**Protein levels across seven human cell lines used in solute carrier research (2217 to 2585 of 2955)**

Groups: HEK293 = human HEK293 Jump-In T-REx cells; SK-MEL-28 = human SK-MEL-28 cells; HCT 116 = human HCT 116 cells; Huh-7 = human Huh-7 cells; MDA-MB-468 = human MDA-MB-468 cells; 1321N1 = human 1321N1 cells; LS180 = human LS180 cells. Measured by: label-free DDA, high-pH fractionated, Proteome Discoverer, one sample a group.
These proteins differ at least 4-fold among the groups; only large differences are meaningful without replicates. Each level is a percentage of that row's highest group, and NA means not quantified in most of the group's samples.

symbol	protein name	HEK293	SK-MEL-28	HCT 116	Huh-7	MDA-MB-468	1321N1	LS180
SLC30A7	Zinc transporter 7	30	39	24	27	100	31	62
MREG	Melanoregulin	7	100	4	1	2	13	2
FZD6	Frizzled-6	8	39	39	23	31	100	12
MLKL	Mixed lineage kinase domain-like protein	50	41	35	8	49	100	94
SIAE	Sialate O-acetylesterase	29	14	24	4	10	7	100
CHMP1B	Charged multivesicular body protein 1b	81	51	19	44	100	52	61
EML1	Echinoderm microtubule-associated protein-like 1	100	49	13	58	9	58	16
PTGES	Prostaglandin E synthase	<1	<1	3	1	100	<1	2
UBQLN2	Ubiquilin-2	61	13	62	100	90	46	89
B3GNT2	N-acetyllactosaminide beta-1,3-N-acetylglucosaminyltransferase 2	2	13	5	11	100	8	7
BDH2	Dehydrogenase/reductase SDR family member 6	30	74	8	49	100	29	6
ADGRG1	Adhesion G-protein coupled receptor G1	3	100	8	1	49	37	15
HID1	Protein HID1	20	14	22	36	86	8	100
PLPP2	Phospholipid phosphatase 2	3	11	33	<1	41	<1	100
SLC30A5	Proton-coupled zinc antiporter SLC30A5	9	100	3	9	16	9	13
ZWINT	Outer kinetochore KNL1 complex subunit ZWINT	68	29	32	100	28	37	24
FARP1	FERM, ARHGEF and pleckstrin domain-containing protein 1	66	80	52	100	75	76	12
LRRC8D	Volume-regulated anion channel subunit LRRC8D	51	28	22	40	100	58	21
ARSA	Arylsulfatase A	36	100	3	26	17	6	36
PPP3CC	Serine/threonine-protein phosphatase 2B catalytic subunit gamma isoform	11	100	99	38	8	31	9
DPYD	Dihydropyrimidine dehydrogenase [NADP(+)]	17	5	11	9	15	100	5
GPATCH11	G patch domain-containing protein 11	51	100	12	29	20	98	13
CHAC2	Glutathione-specific gamma-glutamylcyclotransferase 2	100	30	28	18	42	40	38
ACSF3	Malonate--CoA ligase ACSF3, mitochondrial	66	61	100	16	94	47	60
DOP1B	Protein DOP1B	55	24	37	29	100	33	71
CROT	Peroxisomal carnitine O-octanoyltransferase	100	29	74	54	36	46	13
ASF1B	Histone chaperone ASF1B	59	11	68	100	36	56	30
RABAC1	Prenylated Rab acceptor protein 1	44	86	19	100	52	21	32
PHAF1	Phagosome assembly factor 1	100	21	36	11	20	13	12
ATP1A3	Sodium/potassium-transporting ATPase subunit alpha-3	7	5	32	15	9	100	4
ZNF593	Zinc finger protein 593	13	32	53	32	28	100	13
NDUFA6	NADH dehydrogenase [ubiquinone] 1 alpha subcomplex subunit 6	54	50	100	53	39	21	72
FAIM	Fas apoptotic inhibitory molecule 1	100	29	44	19	57	34	28
ESPL1	Separin	78	45	88	50	33	100	24
DPP7	Dipeptidyl peptidase 2	19	100	57	23	71	7	97
CADM4	Cell adhesion molecule 4	22	12	63	41	100	9	48
ADIRF	Adipogenesis regulatory factor	<1	<1	44	<1	34	9	100
ABCB6	ATP-binding cassette sub-family B member 6	37	100	23	39	77	49	33
OSBP2	Oxysterol-binding protein 2	5	6	51	15	28	38	100
APOBEC3B	DNA dC->dU-editing enzyme APOBEC-3B	9	33	18	5	45	100	20
FAAH	Fatty-acid amide hydrolase 1	9	4	7	2	36	2	100
SPRY4	Protein sprouty homolog 4	2	100	38	30	11	9	5
KRAS	GTPase KRas	48	100	31	63	18	16	59
GPR143	G-protein coupled receptor 143	<1	100	2	4	3	<1	2
FAM98C	Protein FAM98C	42	13	20	6	24	29	100
PLBD1	Phospholipase B-like 1	25	4	5	100	29	6	20
DOCK11	Dedicator of cytokinesis protein 11	100	23	13	18	22	16	9
PFKFB4	6-phosphofructo-2-kinase/fructose-2,6-bisphosphatase 4	100	55	25	10	28	14	22
GABARAPL2	Gamma-aminobutyric acid receptor-associated protein-like 2	48	34	99	60	59	100	12
AHR	Aryl hydrocarbon receptor	7	21	14	22	100	9	68
NCKAP5L	Nck-associated protein 5-like	20	14	25	18	100	24	4
WASHC2A	WASH complex subunit 2A	100	31	22	42	7	47	11
ANKRD22	Ankyrin repeat domain-containing protein 22	<1	<1	<1	5	19	1	100
C8orf33	UPF0488 protein C8orf33	35	52	100	48	50	16	51
NSMCE3	Non-structural maintenance of chromosomes element 3 homolog	54	38	43	23	100	54	24
FPGS	Folylpolyglutamate synthase, mitochondrial	18	11	38	13	58	100	11
FBXO7	F-box only protein 7	14	100	49	33	37	44	40
CDC42EP4	Cdc42 effector protein 4	17	18	38	22	100	7	41
SPINT1	Kunitz-type protease inhibitor 1	23	13	100	30	51	8	46
DNAJC5	DnaJ homolog subfamily C member 5	19	100	10	15	63	49	42
NUMBL	Numb-like protein	28	47	23	8	15	35	100
FOXP1	Forkhead box protein P1	13	16	13	40	25	100	30
HJURP	Holliday junction recognition protein	23	62	62	23	55	100	24
GGPS1	Geranylgeranyl pyrophosphate synthase	56	18	27	50	100	62	37
RBM15B	Putative RNA-binding protein 15B	49	37	19	45	38	100	50
SERF2	Small EDRK-rich factor 2	8	100	5	10	21	9	60
OSBPL10	Oxysterol-binding protein-related protein 10	35	13	46	69	43	34	100
CAMK4	Calcium/calmodulin-dependent protein kinase type IV	60	100	18	5	10	64	5
ARHGEF10L	Rho guanine nucleotide exchange factor 10-like protein	12	21	44	54	51	17	100
POGLUT2	Protein O-glucosyltransferase 2	47	30	27	69	61	100	18
ASAP2	Arf-GAP with SH3 domain, ANK repeat and PH domain-containing protein 2	37	69	18	40	100	67	49
GNPTAB	N-acetylglucosamine-1-phosphotransferase subunits alpha/beta	11	100	11	14	21	12	15
ISG20	Interferon-stimulated gene 20 kDa protein	6	100	2	14	2	4	17
PPFIBP2	Liprin-beta-2	25	100	10	76	96	24	85
RAB4B	Ras-related protein Rab-4B	25	36	100	63	44	9	24
PUDP	Pseudouridine-5'-phosphatase	17	33	57	100	35	63	20
ACADS	Short-chain specific acyl-CoA dehydrogenase, mitochondrial	29	67	42	44	36	17	100
ASAP3	Arf-GAP with SH3 domain, ANK repeat and PH domain-containing protein 3	20	13	9	43	100	60	7
ACOT8	Acyl-coenzyme A thioesterase 8	34	63	15	28	58	100	32
UNC13D	Protein unc-13 homolog D	2	3	16	12	100	6	22
NEFL	Neurofilament light polypeptide	100	12	2	2	48	<1	2
CANT1	Soluble calcium-activated nucleotidase 1	21	33	56	100	59	61	92
IL33	Interleukin-33	<1	7	<1	2	16	<1	100
ARHGAP31	Rho GTPase-activating protein 31	3	100	5	8	13	13	3
CBR4	3-oxoacyl-[acyl-carrier-protein] reductase	26	26	17	20	45	3	100
RAC2	Ras-related C3 botulinum toxin substrate 2	1	9	92	6	100	8	22
COL12A1	Collagen alpha-1(XII) chain	20	17	62	39	65	100	18
SYNE1	Nesprin-1	33	82	20	42	28	100	15
ZNF629	Zinc finger protein 629	86	10	55	45	61	38	100
COQ8B	Atypical kinase COQ8B, mitochondrial	95	83	38	51	100	23	73
GSTM1	Glutathione S-transferase Mu 1	NA	4	<1	64	<1	100	<1
PIP4K2A	Phosphatidylinositol 5-phosphate 4-kinase type-2 alpha	59	100	46	24	16	41	33
UBASH3B	Ubiquitin-associated and SH3 domain-containing protein B	8	32	49	57	100	70	20
COX7C	Cytochrome c oxidase subunit 7C, mitochondrial	<1	1	<1	100	2	51	67
USP4	Ubiquitin carboxyl-terminal hydrolase 4	13	89	56	37	72	100	26
POM121	Nuclear envelope pore membrane protein POM 121	18	6	39	100	2	7	21
CRELD2	Protein disulfide isomerase CRELD2	42	100	48	71	28	24	82
MCC	Colorectal mutant cancer protein	49	100	55	91	15	32	12
DPH7	Diphthine methyltransferase	24	13	100	84	20	16	32
EMC3	ER membrane protein complex subunit 3	100	70	25	81	49	59	23
BCL9L	B-cell CLL/lymphoma 9-like protein	25	26	65	38	72	100	16
SERPING1	Plasma protease C1 inhibitor	11	2	<1	100	40	3	2
CRIM1	Cysteine-rich motor neuron 1 protein	15	13	10	56	11	100	12
MICOS13	MICOS complex subunit MIC13	41	100	29	22	38	60	51
GPAT3	Glycerol-3-phosphate acyltransferase 3	17	100	38	4	16	29	14
TBC1D23	TBC1 domain family member 23	22	84	85	77	52	100	30
WWTR1	WW domain-containing transcription regulator protein 1	14	50	19	100	40	15	3
GNB4	Guanine nucleotide-binding protein subunit beta-4	21	57	4	42	100	33	9
CRACD	Capping protein-inhibiting regulator of actin dynamics	18	100	87	8	1	<1	11
JADE3	Protein Jade-3	50	82	60	100	12	26	33
HERC5	E3 ISG15--protein ligase HERC5	100	48	33	32	15	7	20
CAPN5	Calpain-5	9	10	19	16	7	18	100
SMYD4	Protein-lysine N-methyltransferase SMYD4	31	44	20	100	19	17	20
USP13	Ubiquitin carboxyl-terminal hydrolase 13	83	40	43	40	16	100	36
MTRR	Methionine synthase reductase	31	100	34	49	24	50	15
MBIP	MAP3K12-binding inhibitory protein 1	16	12	7	100	22	26	12
CMTR2	Cap-specific mRNA (nucleoside-2'-O-)-methyltransferase 2	42	16	35	11	31	25	100
THEM4	Acyl-coenzyme A thioesterase THEM4	19	100	16	17	37	8	22
DSCC1	Sister chromatid cohesion protein DCC1	23	100	55	25	22	65	35
RAB4A	Ras-related protein Rab-4A	100	18	45	51	57	18	82
HEATR6	HEAT repeat-containing protein 6	51	30	74	23	21	100	38
DENND4A	C-myc promoter-binding protein	61	18	12	100	11	21	41
RANBP6	Ran-binding protein 6	49	29	82	76	18	100	24
FKBP7	Peptidyl-prolyl cis-trans isomerase FKBP7	33	100	33	63	14	22	16
CEP97	Centrosomal protein of 97 kDa	32	49	42	21	49	100	33
POLR3D	DNA-directed RNA polymerase III subunit RPC4	61	38	51	50	24	100	68
POP4	Ribonuclease P protein subunit p29	27	34	66	18	100	21	50
SYK	Tyrosine-protein kinase SYK	100	23	16	6	97	19	76
SMIM12	Small integral membrane protein 12	25	39	39	61	100	50	54
STX18	Syntaxin-18	72	42	81	100	15	38	88
CD320	CD320 antigen	34	72	59	100	5	89	38
SETD7	Histone-lysine N-methyltransferase SETD7	51	21	100	48	55	16	83
SLC35A2	UDP-galactose translocator	12	13	4	100	1	18	<1
CDH1	Cadherin-1	27	8	21	51	100	9	32
MAP3K2	Mitogen-activated protein kinase kinase kinase 2	29	89	24	100	23	42	59
CAVIN3	Caveolae-associated protein 3	1	100	35	3	<1	3	5
NRG1	Pro-neuregulin-1, membrane-bound isoform	2	100	<1	5	1	5	<1
ST6GAL1	Beta-galactoside alpha-2,6-sialyltransferase 1	28	53	18	100	12	15	8
CTSL	Procathepsin L	16	99	4	30	3	100	6
MRPL30	Large ribosomal subunit protein uL30m	53	56	59	29	85	24	100
ARID4A	AT-rich interactive domain-containing protein 4A	30	17	26	55	33	33	100
ZHX2	Zinc fingers and homeoboxes protein 2	66	100	22	81	41	44	50
EPG5	Ectopic P granules protein 5 homolog	27	100	21	22	32	31	32
TIMM8B	Mitochondrial import inner membrane translocase subunit Tim8 B	34	21	20	15	39	11	100
GLIPR2	Golgi-associated plant pathogenesis-related protein 1	59	3	25	100	12	18	14
DAPK3	Death-associated protein kinase 3	17	60	25	33	67	100	37
SIGMAR1	Sigma non-opioid intracellular receptor 1	100	46	30	15	82	30	73
FAHD2A	Oxaloacetate tautomerase FAHD2A, mitochondrial	13	100	28	67	35	66	9
RFTN1	Raftlin	100	12	27	2	10	69	3
C5orf22	UPF0489 protein C5orf22	46	100	50	35	36	25	33
CDH17	Cadherin-17	5	4	20	43	7	3	100
BCL2L1	Bcl-2-like protein 1	1	43	40	100	30	32	15
LIMCH1	LIM and calponin homology domains-containing protein 1	51	35	20	19	100	45	62
RBIS	Ribosomal biogenesis factor	20	100	64	43	46	22	18
UBAP1	Ubiquitin-associated protein 1	37	25	20	46	52	100	25
HSCB	Iron-sulfur cluster co-chaperone protein HscB	10	27	28	100	15	17	13
KLHDC3	Kelch domain-containing protein 3	15	26	100	16	14	17	29
HYCC1	Hyccin	35	22	29	100	23	29	18
UBE2J1	Ubiquitin-conjugating enzyme E2 J1	43	100	40	39	47	22	25
TMBIM6	Bax inhibitor 1	14	19	11	38	100	14	16
NTHL1	Endonuclease III-like protein 1	18	100	19	13	9	24	54
DCBLD2	Discoidin, CUB and LCCL domain-containing protein 2	6	22	100	11	14	67	6
RIN1	Ras and Rab interactor 1	51	41	100	22	44	85	96
DHRS11	Dehydrogenase/reductase SDR family member 11	53	52	21	14	50	26	100
DAAM1	Disheveled-associated activator of morphogenesis 1	36	68	33	100	55	16	43
NOVA2	RNA-binding protein Nova-2	29	40	100	15	24	28	22
COL5A1	Collagen alpha-1(V) chain	<1	8	<1	<1	9	100	<1
KLB	Beta-klotho	<1	1	6	100	1	2	2
POFUT2	GDP-fucose protein O-fucosyltransferase 2	14	100	12	56	21	14	20
INPP1	Inositol polyphosphate 1-phosphatase	52	51	35	62	21	63	100
CCNH	Cyclin-H	54	64	100	65	54	44	22
AKT3	RAC-gamma serine/threonine-protein kinase	100	68	13	14	60	39	22
VANGL1	Vang-like protein 1	29	29	100	32	43	64	23
RLIG1	RNA ligase 1	100	23	75	60	38	96	43
COX7A2L	Cytochrome c oxidase subunit 7A2-like, mitochondrial	100	70	54	19	17	41	30
ATPAF1	ATP synthase mitochondrial F1 complex assembly factor 1	52	43	61	32	67	24	100
NOL3	Nucleolar protein 3	14	60	79	11	100	34	54
TENM3	Teneurin-3	25	3	8	7	3	100	15
TMEM65	Transmembrane protein 65	75	27	10	100	28	24	32
ARL2	ADP-ribosylation factor-like protein 2	83	53	66	18	58	100	90
HSD17B8	(3R)-3-hydroxyacyl-CoA dehydrogenase	31	40	27	13	56	11	100
VMA21	Vacuolar ATPase assembly integral membrane protein VMA21	16	26	26	14	100	38	38
ATRN	Attractin	33	98	43	100	21	20	27
MLYCD	Malonyl-CoA decarboxylase, mitochondrial	29	69	24	45	100	92	71
ARMCX3	Armadillo repeat-containing X-linked protein 3	27	100	53	67	4	45	66
PRKD1	Serine/threonine-protein kinase D1	23	16	3	100	15	4	7
SORBS1	Sorbin and SH3 domain-containing protein 1	46	22	8	34	100	11	27
POLE3	DNA polymerase epsilon subunit 3	60	100	96	37	10	61	15
MGAT1	Alpha-1,3-mannosyl-glycoprotein 2-beta-N-acetylglucosaminyltransferase	22	87	28	100	62	41	58
PIK3CD	Phosphatidylinositol 4,5-bisphosphate 3-kinase catalytic subunit delta isoform	11	100	4	8	1	7	4
REL	Proto-oncogene c-Rel	74	46	34	42	96	22	100
POP5	Ribonuclease P/MRP protein subunit POP5	15	16	5	21	15	100	25
ABCC5	ATP-binding cassette sub-family C member 5	16	100	8	36	10	20	17
H2AC25	Histone H2A type 3	18	8	<1	1	7	100	2
MRPL41	Large ribosomal subunit protein mL41	13	84	100	57	84	48	76
RAB5B	Ras-related protein Rab-5B	50	100	15	39	60	18	61
SLC35F6	Solute carrier family 35 member F6	25	100	28	9	29	20	36
CTNNAL1	Alpha-catulin	100	69	54	54	7	64	17
C6orf89	Bombesin receptor-activated protein C6orf89	7	31	35	100	13	29	13
KLC3	Kinesin light chain 3	13	24	100	9	70	26	11
KIAA0930	Uncharacterized protein KIAA0930	24	100	29	14	7	19	12
ZNF24	Zinc finger protein 24	90	59	74	59	62	20	100
TMEM63A	Mechanosensitive cation channel TMEM63A	10	22	13	36	100	19	95
PMM1	Phosphomannomutase 1	21	100	29	26	32	61	8
TTC28	Tetratricopeptide repeat protein 28	100	39	29	91	53	87	23
NMRAL1	NmrA-like family domain-containing protein 1	8	6	49	13	71	39	100
UBAC1	Ubiquitin-associated domain-containing protein 1	78	36	52	27	22	100	15
PINX1	PIN2/TERF1-interacting telomerase inhibitor 1	32	34	100	27	24	72	73
ACSS1	Acetyl-coenzyme A synthetase 2-like, mitochondrial	44	100	13	9	10	31	86
GUF1	Translation factor GUF1, mitochondrial	71	50	78	37	15	56	100
TFCP2	Alpha-globin transcription factor CP2	39	17	65	57	100	31	50
LIPA	Lysosomal acid lipase/cholesteryl ester hydrolase	100	62	11	15	43	24	37
TRIM11	E3 ubiquitin-protein ligase TRIM11	61	79	87	41	53	100	21
CLCN3	H(+)/Cl(-) exchange transporter 3	24	81	45	58	32	29	100
TOM1L2	TOM1-like protein 2	26	100	17	39	32	99	49
ANKRD13A	Ankyrin repeat domain-containing protein 13A	31	29	27	33	44	100	19
AFAP1	Actin filament-associated protein 1	8	6	30	29	36	100	24
GMNN	Geminin	100	19	50	40	57	22	18
PLEKHH2	Pleckstrin homology domain-containing family H member 2	<1	2	2	<1	100	<1	<1
TMLHE	Trimethyllysine dioxygenase, mitochondrial	18	23	8	8	100	10	87
JMY	Junction-mediating and -regulatory protein	41	100	24	49	22	33	17
MTHFS	5-formyltetrahydrofolate cyclo-ligase	100	78	82	54	65	16	50
TOMM7	Mitochondrial import receptor subunit TOM7 homolog	46	83	54	100	57	23	25
CHPF	Chondroitin sulfate synthase 2	16	89	100	49	22	100	31
NFIB	Nuclear factor 1 B-type	26	10	3	27	100	38	44
TRAFD1	TRAF-type zinc finger domain-containing protein 1	100	31	45	49	64	13	26
TDP2	Tyrosyl-DNA phosphodiesterase 2	20	24	61	31	100	46	56
MSI1	RNA-binding protein Musashi homolog 1	75	6	26	100	4	11	16
TBC1D1	TBC1 domain family member 1	52	36	32	30	100	12	40
PDE5A	cGMP-specific 3',5'-cyclic phosphodiesterase	58	9	47	41	100	67	88
WRAP73	WD repeat-containing protein WRAP73	28	22	41	8	33	100	12
ITPKB	Inositol-trisphosphate 3-kinase B	5	100	37	9	18	14	17
TPRN	Taperin	28	21	68	78	48	94	100
CES1	Liver carboxylesterase 1	9	1	3	100	99	3	9
SIVA1	Apoptosis regulatory protein Siva	19	20	14	100	6	6	7
DUSP4	Dual specificity protein phosphatase 4	<1	29	100	6	5	3	4
IMPACT	Protein IMPACT	41	87	60	26	31	100	24
SDC1	Syndecan-1	<1	3	95	19	45	100	7
CYFIP2	Cytoplasmic FMR1-interacting protein 2	100	3	13	9	31	8	43
LRRC1	Leucine-rich repeat-containing protein 1	60	15	61	75	100	31	97
LYN	Tyrosine-protein kinase Lyn	95	16	100	27	51	16	98
KNSTRN	Small kinetochore-associated protein	79	18	76	38	23	100	25
FHIT	Bis(5'-adenosyl)-triphosphatase	28	20	100	18	38	5	43
CPNE7	Copine-7	32	10	100	7	2	6	22
SPATA2	Spermatogenesis-associated protein 2	5	6	5	5	7	16	100
NAGA	Alpha-N-acetylgalactosaminidase	41	100	54	31	41	22	59
AMOTL2	Angiomotin-like protein 2	12	16	30	48	100	32	30
TMEM230	Transmembrane protein 230	58	100	25	67	15	49	28
GRAMD4	GRAM domain-containing protein 4	20	100	3	17	38	7	10
ASB6	Ankyrin repeat and SOCS box protein 6	53	49	73	29	38	100	16
CTDSPL2	CTD small phosphatase-like protein 2	52	18	78	63	42	100	45
FAM210A	Protein FAM210A	19	100	10	28	28	31	39
PARVB	Beta-parvin	2	32	14	9	30	100	36
FBXL12	F-box/LRR-repeat protein 12	21	21	31	54	100	30	16
DDB2	DNA damage-binding protein 2	70	19	69	61	83	100	97
JAGN1	Protein jagunal homolog 1	35	100	48	45	33	11	48
IRAK4	Interleukin-1 receptor-associated kinase 4	29	100	18	29	37	21	36
PPP1R3E	Protein phosphatase 1 regulatory subunit 3E	6	1	<1	<1	<1	1	100
SGK1	Serine/threonine-protein kinase Sgk1	2	100	<1	1	3	3	4
AK5	Adenylate kinase isoenzyme 5	2	100	4	9	27	21	9
ATG2B	Autophagy-related protein 2 homolog B	100	26	24	31	33	32	45
TOLLIP	Toll-interacting protein	25	100	44	94	24	89	62
PARD6B	Partitioning defective 6 homolog beta	22	10	33	100	56	10	50
STK3	Serine/threonine-protein kinase 3	46	22	63	51	66	100	51
CTSH	Pro-cathepsin H	22	100	34	42	37	2	71
MSMO1	Methylsterol monooxygenase 1	20	3	5	100	36	3	28
ALKBH4	Alpha-ketoglutarate-dependent dioxygenase alkB homolog 4	24	7	22	14	100	16	19
TSEN54	tRNA-splicing endonuclease subunit Sen54	57	14	97	29	35	69	100
SIPA1	Signal-induced proliferation-associated protein 1	25	31	100	62	19	56	41
ENDOG	Endonuclease G, mitochondrial	19	33	100	45	13	27	53
FAR2	Fatty acyl-CoA reductase 2	38	13	5	7	11	20	100
ARHGAP32	Rho GTPase-activating protein 32	15	14	20	24	100	19	95
KIFAP3	Kinesin-associated protein 3	15	37	16	42	29	100	44
HUS1	Checkpoint protein HUS1	16	22	29	45	50	100	25
AGAP3	Arf-GAP with GTPase, ANK repeat and PH domain-containing protein 3	76	100	64	40	16	36	52
FOCAD	Focadhesin	47	42	57	36	42	5	100
CNNM4	Metal transporter CNNM4	21	16	10	67	71	23	100
JUNB	Transcription factor JunB	9	23	37	22	40	100	43
SH3BGRL2	SH3 domain-binding glutamic acid-rich-like protein 2	31	<1	3	53	42	6	100
TTI2	TELO2-interacting protein 2	100	46	64	49	22	42	55
GAS7	Growth arrest-specific protein 7	19	100	4	2	<1	1	3
STX17	Syntaxin-17	56	23	24	48	100	10	36
GCA	Grancalcin	8	30	39	72	100	17	79
NRP2	Neuropilin-2	7	100	7	22	10	4	9
POMP	Proteasome maturation protein	7	22	100	18	26	41	18
PIK3CA	Phosphatidylinositol 4,5-bisphosphate 3-kinase catalytic subunit alpha isoform	25	38	100	39	20	32	57
MYLK	Myosin light chain kinase, smooth muscle	15	8	7	100	11	47	7
CRYBG2	Beta/gamma crystallin domain-containing protein 2	7	21	13	20	100	18	22
PXDN	Peroxidasin homolog	22	40	16	25	71	100	60
OPTN	Optineurin	100	72	23	43	48	38	24
ALG8	Dolichyl pyrophosphate Glc1Man9GlcNAc2 alpha-1,3-glucosyltransferase	2	4	2	9	100	6	9
DLG3	Disks large homolog 3	52	11	72	10	67	23	100
CEACAM6	Cell adhesion molecule CEACAM6	NA	1	<1	<1	<1	<1	100
ARHGEF10	Rho guanine nucleotide exchange factor 10	31	45	100	10	24	31	44
ARHGEF5	Rho guanine nucleotide exchange factor 5	39	64	57	46	100	14	84
TLE1	Transducin-like enhancer protein 1	54	14	6	59	29	100	14
CCND1	G1/S-specific cyclin-D1	33	100	71	28	7	37	32
PLEKHG3	Pleckstrin homology domain-containing family G member 3	37	100	75	55	57	15	74
GAS2	Growth arrest-specific protein 2	4	10	9	100	<1	1	1
ADAM15	Disintegrin and metalloproteinase domain-containing protein 15	41	24	89	24	100	58	78
MX1	Interferon-induced GTP-binding protein Mx1	4	24	13	18	100	9	6
SHKBP1	SH3KBP1-binding protein 1	70	98	24	34	44	100	38
ECSIT	Evolutionarily conserved signaling intermediate in Toll pathway, mitochondrial	31	20	100	59	42	34	46
MIER1	Mesoderm induction early response protein 1	39	23	74	36	42	26	100
MBLAC2	Acyl-coenzyme A thioesterase MBLAC2	80	100	33	44	40	13	46
DERPC	Decreased expression in renal and prostate cancer protein	18	30	55	28	48	25	100
ARRDC1	Arrestin domain-containing protein 1	24	5	100	17	69	38	80
FAM3D	Protein FAM3D	3	9	1	2	1	2	100
RASA3	Ras GTPase-activating protein 3	30	38	47	8	21	100	50
RSPRY1	RING finger and SPRY domain-containing protein 1	11	50	100	27	30	13	13
ARMC10	Armadillo repeat-containing protein 10	19	100	36	26	40	33	74
CARNMT1	Carnosine N-methyltransferase	100	25	39	57	14	36	25
FBXO11	F-box only protein 11	51	48	100	67	63	47	22
SLC25A32	Solute carrier family 25 member 32	7	37	100	9	27	35	17
ARHGAP6	Rho GTPase-activating protein 6	3	100	3	7	5	14	35
FRK	Tyrosine-protein kinase FRK	16	5	80	100	56	2	4
RBM7	RNA-binding protein 7	43	21	63	34	100	23	57
BRI3BP	BRI3-binding protein	31	42	57	100	60	9	83
ENTPD2	Ectonucleoside triphosphate diphosphohydrolase 2	<1	4	8	3	6	16	100
FAAP24	Fanconi anemia core complex-associated protein 24	3	3	<1	1	1	100	<1
RECQL4	ATP-dependent DNA helicase Q4	100	34	86	45	30	43	23
NGLY1	Peptide-N(4)-(N-acetyl-beta-glucosaminyl)asparagine amidase	21	75	35	100	27	98	45
LRRC8B	Volume-regulated anion channel subunit LRRC8B	7	23	100	46	7	4	16
AURKA	Aurora kinase A	86	100	86	97	68	65	11
OSBPL6	Oxysterol-binding protein-related protein 6	100	48	59	51	55	44	17
HLA-DPA1	HLA class II histocompatibility antigen, DP alpha 1 chain	2	100	<1	<1	<1	<1	2
KIF18B	Kinesin-like protein KIF18B	39	28	51	34	22	100	25
LPGAT1	Acyl-CoA:lysophosphatidylglycerol acyltransferase 1	30	54	37	48	100	20	31
NSUN6	tRNA (cytosine(72)-C(5))-methyltransferase NSUN6	99	16	100	57	25	86	90
NFATC2	Nuclear factor of activated T-cells, cytoplasmic 2	28	100	22	70	65	28	7
TXN2	Thioredoxin, mitochondrial	61	52	28	18	76	57	100
ABAT	4-aminobutyrate aminotransferase, mitochondrial	32	33	9	74	6	4	100
AGT	Angiotensinogen	<1	<1	<1	100	2	<1	<1
GATA6	Transcription factor GATA-6	54	18	13	100	7	9	53
DPH2	2-(3-amino-3-carboxypropyl)histidine synthase subunit 2	28	41	87	42	24	100	53
FAM13A	Protein FAM13A	3	5	5	100	6	2	6
SIRT6	NAD-dependent protein deacylase sirtuin-6	27	21	32	31	100	37	65
ELF1	ETS-related transcription factor Elf-1	31	31	61	100	37	13	72
TRIM22	E3 ubiquitin-protein ligase TRIM22	8	39	1	1	100	8	13
ARMH3	Armadillo-like helical domain-containing protein 3	67	33	24	16	100	29	46
ACVR2B	Activin receptor type-2B	<1	100	<1	1	<1	<1	<1
FAM111A	Serine protease FAM111A	11	48	33	32	100	23	30
DYNLT3	Dynein light chain Tctex-type 3	61	100	24	6	51	35	49
LZTS3	Leucine zipper putative tumor suppressor 3	5	10	4	35	100	9	26
KCNN4	Intermediate conductance calcium-activated potassium channel protein 4	8	47	3	7	100	21	59
CCDC14	Coiled-coil domain-containing protein 14	100	17	21	24	24	19	10
LPIN1	Phosphatidate phosphatase LPIN1	52	100	24	16	23	53	51
VTCN1	V-set domain-containing T-cell activation inhibitor 1	<1	<1	2	2	100	1	<1
PLEKHA2	Pleckstrin homology domain-containing family A member 2	52	100	24	42	18	49	82
RUFY3	Protein RUFY3	42	100	33	57	33	21	61
GPRC5C	G-protein coupled receptor family C group 5 member C	12	100	17	85	21	2	33
TRAF7	E3 ubiquitin-protein ligase TRAF7	61	25	33	33	37	100	29
PRDM2	PR domain zinc finger protein 2	56	78	18	100	93	34	20
PON3	Serum paraoxonase/lactonase 3	5	3	1	33	100	2	<1
DIP2A	Disco-interacting protein 2 homolog A	63	24	35	45	100	20	43
MID1IP1	Mid1-interacting protein 1	70	28	32	65	14	100	25
MTM1	Myotubularin	45	13	28	59	100	15	51
ZGPAT	Zinc finger CCCH-type with G patch domain-containing protein	20	100	78	81	31	99	41
LRRC8E	Volume-regulated anion channel subunit LRRC8E	21	23	100	21	45	6	25
TRMT13	tRNA:m(4)X modification enzyme TRM13 homolog	62	14	47	22	20	100	15
IGSF3	Immunoglobulin superfamily member 3	50	45	31	49	100	31	16
CPM	Carboxypeptidase M	12	34	12	100	13	3	14
FAM3A	Protein FAM3A	80	49	6	15	100	21	8
TOR4A	Torsin-4A	6	<1	32	100	4	3	41
C8orf82	UPF0598 protein C8orf82	61	26	67	100	14	69	98
FMN1	Formin-1	12	100	4	2	5	20	5
PRAG1	Inactive tyrosine-protein kinase PRAG1	3	45	30	31	100	5	84
TEDC1	Tubulin epsilon and delta complex protein 1	21	100	51	37	8	41	58
CHCHD4	Mitochondrial intermembrane space import and assembly protein 40	89	47	56	59	13	49	100